Streptomyces coelicolor M145 and M1152 mycelium proteome across batch fermentation time courses (rows 1–98 of 984)

Streptomyces coelicolor M145 is the standard plasmid-free laboratory strain. M1152 is derived from it for heterologous expression of biosynthetic gene clusters: four native antibiotic gene clusters (actinorhodin, undecylprodigiosin, coelimycin and calcium-dependent antibiotic) are deleted, and it carries a point mutation in rpoB that raises antibiotic production. Both strains were grown in batch fermenters on glucose and glutamate, and mycelium was sampled at a series of times around phosphate depletion. Depletion occurred at about 35 h in M145 and at about 47 h in the slower-growing M1152, so equal clock times are not equivalent physiological stages in the two strains.

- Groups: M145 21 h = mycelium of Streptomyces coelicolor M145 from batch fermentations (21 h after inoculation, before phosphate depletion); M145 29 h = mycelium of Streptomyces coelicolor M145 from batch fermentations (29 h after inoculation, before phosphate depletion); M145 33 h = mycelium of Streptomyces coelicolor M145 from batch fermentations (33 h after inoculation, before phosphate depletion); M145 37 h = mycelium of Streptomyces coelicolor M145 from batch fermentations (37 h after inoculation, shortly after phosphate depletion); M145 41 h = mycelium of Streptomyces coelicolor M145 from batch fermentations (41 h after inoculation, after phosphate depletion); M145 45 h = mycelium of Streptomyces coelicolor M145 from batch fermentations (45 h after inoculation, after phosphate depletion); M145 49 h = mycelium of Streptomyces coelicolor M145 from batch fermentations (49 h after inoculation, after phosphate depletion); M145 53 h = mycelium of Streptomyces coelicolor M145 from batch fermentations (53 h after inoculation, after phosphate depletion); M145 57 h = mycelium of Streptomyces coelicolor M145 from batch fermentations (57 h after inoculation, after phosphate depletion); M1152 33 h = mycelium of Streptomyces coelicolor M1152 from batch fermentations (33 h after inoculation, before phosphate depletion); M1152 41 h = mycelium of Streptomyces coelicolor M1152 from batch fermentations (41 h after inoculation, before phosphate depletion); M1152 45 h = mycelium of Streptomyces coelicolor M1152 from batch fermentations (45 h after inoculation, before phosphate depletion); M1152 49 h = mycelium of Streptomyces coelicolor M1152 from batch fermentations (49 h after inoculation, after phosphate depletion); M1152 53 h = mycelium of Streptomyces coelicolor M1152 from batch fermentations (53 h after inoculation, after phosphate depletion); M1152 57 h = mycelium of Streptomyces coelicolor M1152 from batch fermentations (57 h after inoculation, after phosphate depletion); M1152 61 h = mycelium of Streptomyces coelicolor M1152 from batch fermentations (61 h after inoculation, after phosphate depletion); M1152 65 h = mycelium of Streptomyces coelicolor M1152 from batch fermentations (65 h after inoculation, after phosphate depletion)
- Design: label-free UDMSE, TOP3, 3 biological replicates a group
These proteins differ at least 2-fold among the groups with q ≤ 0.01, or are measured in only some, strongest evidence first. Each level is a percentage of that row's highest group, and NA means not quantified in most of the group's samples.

| gene or accession | protein name | M145 21 h | M145 29 h | M145 33 h | M145 37 h | M145 41 h | M145 45 h | M145 49 h | M145 53 h | M145 57 h | M1152 33 h | M1152 41 h | M1152 45 h | M1152 49 h | M1152 53 h | M1152 57 h | M1152 61 h | M1152 65 h |
| --- | --- | --- | --- | --- | --- | --- | --- | --- | --- | --- | --- | --- | --- | --- | --- | --- | --- | --- |
| SCO4142 | phosphate-binding protein precursor | <1 | NA | 2 | 62 | 80 | 84 | 89 | 96 | 100 | 1 | <1 | <1 | 42 | 73 | 81 | 87 | 85 |
| SCO6277 | putative epoxide hydrolase | NA | 70 | 47 | 50 | 61 | 75 | 89 | 96 | 100 | 2 | 2 | 2 | 2 | 2 | 2 | 2 | 1 |
| SCO6276 | putative secreted protein | NA | 67 | 81 | 82 | 89 | 94 | 94 | 96 | 100 | <1 | NA | NA | NA | NA | NA | NA | NA |
| SCO1773 | putative L-alanine dehydrogenase | 1 | 2 | 4 | 8 | 32 | 58 | 65 | 81 | 89 | 7 | 12 | 17 | 41 | 75 | 84 | 94 | 100 |
| SCO6279 | putative diaminobutyrate-pyruvate aminotransferase | NA | 97 | 88 | 90 | 98 | 95 | 97 | 93 | 100 | NA | NA | NA | NA | NA | 2 | 2 | 3 |
| pstB | Phosphate import ATP-binding protein PstB | 6 | 2 | 5 | 44 | 76 | 89 | 90 | 98 | 100 | 4 | 3 | 4 | 28 | 60 | 65 | 72 | 79 |
| SCO0888 | putative secreted protein | 39 | 100 | 67 | 52 | 46 | 39 | 36 | 37 | 52 | 14 | 14 | 7 | 8 | 5 | 3 | 3 | 2 |
| scbA | 2-oxo-3-(phosphooxy)propyl 3-oxoalkanoate synthase | 3 | 1 | NA | NA | NA | NA | 1 | 2 | NA | 100 | 71 | 49 | 37 | 32 | 41 | 50 | 52 |
| SCO6282 | putative 3-oxoacyl-[acyl-carrier protein] reductase | 1 | 87 | 91 | 92 | 92 | 86 | 95 | 100 | 100 | <1 | 1 | NA | NA | <1 | NA | NA | NA |
| pckG | Phosphoenolpyruvate carboxykinase [GTP] | 4 | 6 | 11 | 36 | 50 | 64 | 56 | 57 | 48 | 53 | 77 | 91 | 92 | 94 | 93 | 97 | 100 |
| SCO6265 | gamma-butyrolactone binding protein | 4 | 39 | 46 | 47 | 34 | 39 | 28 | 25 | 26 | 71 | 83 | 88 | 91 | 92 | 100 | 98 | 93 |
| SCO3790 | PhoX family protein | 3 | 3 | 4 | 26 | 46 | 58 | 62 | 94 | 100 | 4 | 3 | 3 | 17 | 31 | 51 | 55 | 56 |
| SCO0395 | putative epimerase/dehydratase | 3 | 9 | 12 | 23 | 44 | 95 | 100 | 75 | 79 | 26 | 45 | 47 | 50 | 58 | 72 | 87 | 86 |
| SCO4677 | putative regulatory protein | 5 | 47 | 66 | 84 | 88 | 85 | 80 | 85 | 100 | 28 | 23 | 22 | 27 | 29 | 26 | 19 | 16 |
| SCO2210 | glutamine synthetase | 100 | 44 | 20 | 10 | 7 | 6 | 6 | 7 | 6 | 23 | 7 | 4 | 4 | 3 | 3 | 2 | 2 |
| SCO1461 | putative inosine monophosphate dehydrogenase | 13 | 77 | 67 | 63 | 100 | 64 | 98 | 89 | 84 | 8 | 8 | 8 | 6 | 7 | 7 | 8 | 9 |
| SCO0208 | pyruvate phosphate dikinase | 6 | 12 | 21 | 32 | 28 | 23 | 25 | 21 | 20 | 25 | 72 | 84 | 93 | 97 | 100 | 95 | 88 |
| SCO4228 | putative phosphate transport system regulator | 4 | 5 | 6 | 53 | 68 | 82 | 85 | 100 | 93 | 14 | 18 | 21 | 31 | 59 | 74 | 78 | 79 |
| ectD | Ectoine dioxygenase | 60 | 41 | 38 | 27 | 22 | 19 | 17 | 15 | 9 | 83 | 89 | 100 | 96 | 86 | 81 | 77 | 70 |
| SCO4880 | putative transferase | NA | NA | NA | 97 | 93 | 87 | 86 | 80 | 76 | 5 | NA | 4 | 36 | 97 | 100 | 100 | 95 |
| SCO1629 | conserved hypothetical protein SCI41.12c | 3 | 52 | 85 | 100 | 82 | 63 | 53 | 40 | 35 | 12 | 14 | 16 | 14 | 22 | 19 | 18 | 16 |
| hisH | Imidazole glycerol phosphate synthase subunit HisH | 7 | 6 | 46 | 44 | 64 | 44 | 52 | 100 | 64 | 7 | 4 | 4 | 4 | 3 | 3 | NA | NA |
| SCO7511 | glyceraldehyde 3-phosphate dehydrogenase | 4 | 23 | 76 | 100 | 93 | 88 | 83 | 77 | 69 | 9 | 8 | 8 | 8 | 8 | 9 | 10 | 12 |
| SCO1860 | putative secreted protein | 6 | 56 | 78 | 79 | 82 | 80 | 95 | 94 | 100 | 45 | 40 | 40 | 38 | 37 | 42 | 37 | 37 |
| SCO0179 | putative zinc-containing dehydrogenase | 4 | 40 | 61 | 67 | 70 | 66 | 61 | 47 | 39 | 36 | 78 | 85 | 87 | 98 | 100 | 98 | 99 |
| SCO5249 | putative nucleotide-binding protein | 7 | 35 | 55 | 70 | 88 | 100 | 88 | 94 | 92 | 20 | 15 | 16 | 16 | 18 | 18 | 16 | 15 |
| SCO4895 | putative ECF sigma factor | 8 | 24 | 39 | 44 | 55 | 61 | 55 | 42 | 34 | 63 | 80 | 80 | 80 | 85 | 87 | 98 | 100 |
| SCO5389 | Uncharacterized protein | 27 | 32 | 14 | 9 | 7 | 6 | 6 | 5 | 5 | 92 | 94 | 100 | 92 | 50 | 60 | 53 | 50 |
| SCO5897 | putative oxidase | 9 | 12 | 8 | 5 | 22 | 70 | 90 | 92 | 100 | 8 | 10 | 5 | 6 | 6 | 7 | 7 | 7 |
| SCO3289 | putative large membrane protein | 23 | 17 | 23 | 38 | 87 | 99 | 90 | 83 | 100 | 23 | 4 | NA | NA | 4 | NA | NA | NA |
| SCO1968 | putative secreted hydrolase | 8 | NA | NA | 11 | 24 | 35 | 40 | 58 | 72 | NA | 2 | 2 | 4 | 66 | 82 | 66 | 100 |
| SCO4141 | phosphate ABC transport system permease protein | NA | 5 | 10 | 37 | 53 | 76 | 67 | 79 | 100 | NA | NA | NA | 16 | 42 | 45 | 58 | 56 |
| SCO5032 | alkyl hydroperoxide reductase | 100 | 63 | 42 | 25 | 17 | 18 | 19 | 16 | 12 | 65 | 45 | 45 | 44 | 24 | 20 | 20 | 21 |
| SCO5895 | putative methyltransferase | NA | 11 | 13 | 8 | 16 | 68 | 86 | 85 | 100 | 10 | 8 | 6 | 9 | 7 | 7 | 8 | 9 |
| SCO5074 | putative dehydratase | 2 | NA | NA | NA | 1 | 6 | 29 | 60 | 100 | 1 | NA | NA | NA | NA | NA | NA | NA |
| SCO0382 | UDP-glucose/GDP-mannose family dehydrogenase (putative secreted protein) | 6 | 14 | 17 | 27 | 47 | 60 | 51 | 54 | 56 | 29 | 71 | 71 | 74 | 75 | 78 | 99 | 100 |
| SCO5584 | nitrogen regulatory protein P-II | 100 | 81 | 55 | 42 | 34 | 52 | 87 | 47 | 47 | 19 | 12 | 10 | 7 | 7 | 8 | 6 | 8 |
| SCO4675 | Rpn family recombination-promoting nuclease/putative transposase | 9 | 51 | 54 | 71 | 95 | 94 | 94 | 100 | 95 | 26 | 29 | 27 | 27 | 33 | 33 | 31 | 26 |
| SCO0392 | putative methyltransferase | NA | 7 | 14 | 19 | 46 | 68 | 72 | 86 | 100 | 25 | 45 | 47 | 49 | 65 | 85 | 94 | 100 |
| SCO6091 | putative integral membrane protein | 11 | 11 | 9 | 11 | 13 | 18 | 14 | 19 | 23 | 75 | 100 | 82 | 70 | 82 | 82 | 93 | 85 |
| bfr | Bacterioferritin | 5 | 28 | 60 | 85 | 100 | 99 | 94 | 87 | 81 | 14 | 13 | 14 | 18 | 32 | 39 | 45 | 52 |
| SCO2286 | putative alkaline phosphatase | 20 | 3 | NA | 9 | 21 | 35 | 48 | 90 | 94 | NA | NA | NA | NA | 55 | 71 | 76 | 100 |
| SCO2789 | glucosamine-fructose-6-phosphate aminotransferase | 100 | 41 | 40 | 36 | 28 | 27 | 24 | 19 | 15 | 52 | 53 | 47 | 39 | 36 | 35 | 32 | 28 |
| SCO4884 | putative lipoprotein | 9 | 11 | 20 | 36 | 56 | 67 | 75 | 80 | 100 | 5 | 11 | 9 | 9 | 13 | 15 | 21 | 23 |
| SCO5078 | hypothetical protein | 3 | 5 | NA | 3 | 4 | 7 | 37 | 78 | 100 | 4 | 3 | 3 | 3 | 3 | 4 | 4 | 4 |
| SCO1839 | putative transcriptional regulator | 5 | 20 | 31 | 40 | 45 | 41 | 44 | 32 | 35 | 30 | 31 | 49 | 36 | 40 | 39 | 100 | 56 |
| actIII | Putative ketoacyl reductase | NA | 1 | 2 | NA | NA | 12 | 57 | 73 | 100 | NA | NA | NA | NA | NA | NA | NA | NA |
| SCO5047 | Fructose-1,6-bisphosphatase | 13 | 33 | 32 | 54 | 52 | 46 | 46 | 42 | 47 | 72 | 92 | 100 | 99 | 99 | 89 | 82 | 75 |
| SCO5071 | hydroxylacyl-CoA dehydrogenase | NA | NA | NA | NA | 1 | 10 | 55 | 77 | 100 | NA | NA | NA | NA | NA | NA | NA | NA |
| SCO2594 | Exopolysaccharide phosphotransferase SCO2594 | 90 | 74 | 67 | 49 | 32 | 28 | 26 | 19 | 13 | 100 | 97 | 100 | 84 | 53 | 34 | 28 | 26 |
| SCO1836 | putative stress-like protein | 9 | 18 | 23 | 22 | 44 | 41 | 66 | 73 | 60 | 35 | 61 | 70 | 77 | 96 | 92 | 94 | 100 |
| SCO2494 | putative pyruvate phosphate dikinase | 6 | 8 | 13 | 50 | 63 | 68 | 72 | 63 | 66 | 19 | 54 | 64 | 71 | 79 | 89 | 99 | 100 |
| SCO1463 | putative transcriptional regulator | 24 | 15 | 13 | 36 | 53 | 68 | 67 | 100 | 82 | 10 | 19 | 8 | 8 | 60 | 62 | 61 | 70 |
| SCO5079 | conserved hypothetical protein | 9 | 10 | 7 | 13 | 7 | 9 | 38 | 63 | 100 | 11 | 14 | 14 | 14 | 14 | 14 | 13 | 14 |
| SCO2726 | methylmalonic acid semialdehyde dehydrogenase | 13 | NA | 4 | 12 | 27 | 54 | 55 | 81 | 97 | 12 | 13 | 13 | 11 | 44 | 67 | 89 | 100 |
| SCO1290 | putative secreted alkaline phosphatase | 30 | 20 | 8 | 14 | 13 | 24 | 17 | 29 | 19 | 9 | 10 | 5 | 13 | 73 | 87 | 95 | 100 |
| SCO0736 | putative secreted protein | NA | 6 | 17 | 30 | 60 | 87 | 75 | 63 | 100 | 15 | 30 | 30 | 26 | 21 | 25 | 44 | 42 |
| SCO1366 | Transcription regulator PadR N-terminal domain-containing protein | 7 | 19 | 40 | 59 | 76 | 68 | 85 | 83 | 100 | 22 | 32 | 40 | 48 | 53 | 55 | 49 | 56 |
| SCO1630 | putative integral membrane protein | 8 | 49 | 91 | 100 | 96 | 81 | 66 | 56 | 48 | 18 | 17 | 22 | 19 | 28 | 25 | 21 | 22 |
| SCO5444 | putative glycogen phosphorylase | 20 | 13 | 15 | 29 | 60 | 86 | 94 | 89 | 100 | 16 | 25 | 24 | 24 | 49 | 68 | 85 | 87 |
| SCO5896 | phosphoenolpyruvate-utilizing enzyme | 4 | 5 | NA | NA | 17 | 60 | 68 | 100 | 89 | NA | NA | 8 | NA | 9 | 8 | NA | 8 |
| SCO4920 | putative deoR-family transcriptional regulator | 6 | 66 | 98 | 100 | 89 | 67 | 65 | 57 | 57 | 30 | 22 | 32 | 34 | 42 | 35 | 33 | 37 |
| SCO6273 | putative type I polyketide synthase | 6 | 100 | 38 | 24 | 35 | 33 | 40 | 33 | 30 | 5 | 4 | 5 | 6 | 4 | 8 | 7 | 3 |
| SCO0198 | UspA domain-containing protein | 6 | 24 | 41 | 57 | 64 | 65 | 50 | 42 | 41 | 26 | 72 | 88 | 95 | 100 | 95 | 93 | 78 |
| SCO3111 | putative ABC transport system ATP-binding protein | 19 | 11 | 12 | 10 | 14 | 14 | 14 | 14 | 14 | 100 | 78 | 53 | 36 | 27 | 32 | 39 | 38 |
| ectB | Diaminobutyrate--2-oxoglutarate transaminase | 100 | 41 | 47 | 17 | 10 | 9 | 15 | 7 | 7 | 74 | 67 | 56 | 48 | 45 | 52 | 50 | 47 |
| SCO5890 | putative 8-amino-7-oxononanoate synthase | 22 | 20 | 25 | 16 | 32 | 83 | 83 | 100 | 99 | 22 | 20 | 15 | 18 | 20 | 19 | 14 | 15 |
| redW | L-prolyl-[peptidyl-carrier protein] dehydrogenase | NA | NA | NA | 8 | 24 | 72 | 71 | 84 | 100 | NA | NA | 7 | 6 | 8 | 8 | 10 | NA |
| SCO3290 | CD-NTase-associated protein 12/Pycsar effector protein TIR domain-containing protein | NA | 4 | 15 | 61 | 84 | 100 | 85 | 75 | 79 | NA | NA | NA | NA | NA | 4 | NA | NA |
| SCO3285 | putative large glycine/alanine rich protein | 100 | 11 | 9 | 14 | 6 | 7 | 8 | 6 | 8 | 23 | 15 | 12 | 11 | 12 | 9 | 10 | 9 |
| SCO0379 | catalase (EC 1.11.1.6) | 19 | 71 | 63 | 56 | 59 | 65 | 76 | 89 | 100 | 29 | 31 | 31 | 31 | 30 | 40 | 46 | 49 |
| SCO1222 | Amidinotransferase | NA | 86 | 100 | 44 | 35 | 53 | 54 | 59 | 48 | NA | NA | NA | NA | NA | NA | NA | 2 |
| SCO5140 | Cytokinin riboside 5'-monophosphate phosphoribohydrolase | NA | 13 | 9 | 38 | 53 | 67 | 66 | 77 | 94 | 9 | 10 | 12 | 13 | 76 | 90 | 100 | 99 |
| SCO7040 | glyceraldehyde-3-phosphate dehydrogenase | 12 | 13 | 20 | 21 | 14 | 12 | 12 | 13 | 13 | 68 | 74 | 100 | 82 | 61 | 39 | 29 | 28 |
| SCO3958 | ABC transporter ATP-binding protein | 12 | 26 | 25 | 41 | 50 | 77 | 69 | 84 | 100 | 38 | 61 | 51 | 49 | 53 | 66 | 76 | 78 |
| SCO0200 | UspA domain-containing protein | 12 | 59 | 75 | 76 | 75 | 71 | 70 | 57 | 50 | 54 | 84 | 94 | 93 | 100 | 98 | 91 | 86 |
| SCO6272 | putative secreted FAD-binding protein | 8 | 100 | 93 | 65 | 31 | 46 | 24 | 41 | 51 | 10 | 9 | 9 | 10 | 8 | 8 | 7 | 8 |
| fumC | Fumarate hydratase class II | 10 | 73 | 90 | 91 | 92 | 89 | 85 | 87 | 71 | 70 | 78 | 73 | 82 | 74 | 94 | 100 | 98 |
| SCO2371 | pyruvate dehydrogenase E1 component | 14 | 31 | 53 | 62 | 63 | 72 | 76 | 71 | 72 | 22 | 42 | 52 | 58 | 67 | 88 | 100 | 94 |
| pafA | Pup--protein ligase | 10 | 20 | 34 | 46 | 59 | 70 | 69 | 71 | 80 | 31 | 62 | 68 | 66 | 83 | 100 | 97 | 85 |
| SCO4297 | putative oxidoreduxtase | 20 | 100 | 52 | 22 | 15 | 14 | 13 | 12 | 19 | 6 | 8 | 8 | 9 | 11 | 9 | 12 | 12 |
| SCO5080 | putative hydrolase | NA | NA | NA | NA | NA | 7 | 41 | 70 | 100 | NA | NA | NA | 2 | NA | NA | NA | NA |
| SCO5676 | putative 4-aminobutyrate aminotransferase | 4 | 8 | 11 | 72 | 70 | 31 | 28 | 97 | 100 | 5 | 5 | 5 | 6 | 22 | 28 | 32 | 33 |
| SCO5806 | TerD domain-containing protein | 15 | 24 | 28 | 37 | 45 | 50 | 52 | 60 | 58 | 36 | 52 | 64 | 61 | 82 | 86 | 87 | 100 |
| SCO4580 | putative fumarylacetoacetase | 17 | 27 | 63 | 83 | 83 | 96 | 94 | 89 | 95 | 61 | 71 | 72 | 73 | 87 | 91 | 93 | 100 |
| SCO1626 | putative cytochrome P450 | NA | 52 | 78 | 100 | 85 | 78 | 45 | 53 | 45 | 14 | 9 | 13 | 10 | 14 | 13 | 15 | 10 |
| SCO5077 | hypothetical protein | 5 | 7 | 11 | 9 | 11 | 17 | 46 | 66 | 100 | NA | NA | NA | NA | NA | NA | NA | NA |
| SCO2999 | Uncharacterized protein | 19 | 34 | 52 | 72 | 88 | 96 | 100 | 96 | 97 | 42 | 68 | 73 | 81 | 84 | 85 | 88 | 94 |
| argG | Argininosuccinate synthase | 70 | 100 | 54 | 38 | 33 | 28 | 28 | 22 | 13 | 44 | 29 | 33 | 28 | 23 | 18 | 16 | 13 |
| glpK2 | Glycerol kinase 2 | 16 | 12 | 19 | 86 | 100 | 88 | 81 | 77 | 66 | 11 | 20 | 27 | 36 | 68 | 61 | 61 | 53 |
| SCO7563 | putative ABC transporter solute binding lipoprotein | 1 | 100 | NA | 1 | 2 | 2 | 2 | 3 | 3 | NA | 1 | NA | 2 | 1 | NA | 2 | 3 |
| SCO0199 | putative alcohol dehydrogenase | 10 | 61 | 48 | 68 | 80 | 74 | 67 | 50 | 45 | 50 | 75 | 74 | 77 | 90 | 91 | 90 | 100 |
| SCO0167 | UspA domain-containing protein | 10 | 40 | 57 | 63 | 61 | 52 | 43 | 34 | 28 | 35 | 73 | 89 | 97 | 100 | 96 | 83 | 77 |
| SCO3093 | putative hydrolase | 100 | 95 | 36 | 56 | NA | 5 | 4 | 3 | 6 | 4 | 5 | 6 | 6 | 5 | 3 | 2 | 4 |
| SCO2191 | putative oxidoreductase | NA | 12 | NA | 22 | 35 | 43 | 49 | 36 | 41 | 15 | 54 | 52 | 75 | 71 | 76 | 100 | 95 |
| SCO0168 | possible regulator protein | 12 | 63 | 81 | 87 | 83 | 79 | 65 | 54 | 41 | 39 | 85 | 91 | 89 | 100 | 87 | 76 | 66 |
| SCO1086 | Transglutaminase-like domain-containing protein | 42 | 54 | 35 | 18 | 14 | 15 | 11 | 12 | 15 | 100 | 45 | 39 | 33 | 26 | 20 | 24 | 21 |
| SCO2367 | TerD domain-containing protein | 17 | 36 | 49 | 50 | 61 | 69 | 65 | 65 | 61 | 55 | 73 | 76 | 83 | 92 | 95 | 99 | 100 |

Proteins of the phosphate-starvation (Pho) regulon, such as the phosphate-binding protein SCO4142, PstB and the PhoX family protein SCO3790, rise sharply after phosphate runs out in both strains, and later in M1152, matching its later depletion. Proteins of the coelimycin cluster (SCO6276–SCO6282) are at or near the detection limit or not detected in M1152, consistent with deletion of that cluster. Each strain was grown in its own set of fermenters, so strain differences include every genetic change in M1152 and not any single one.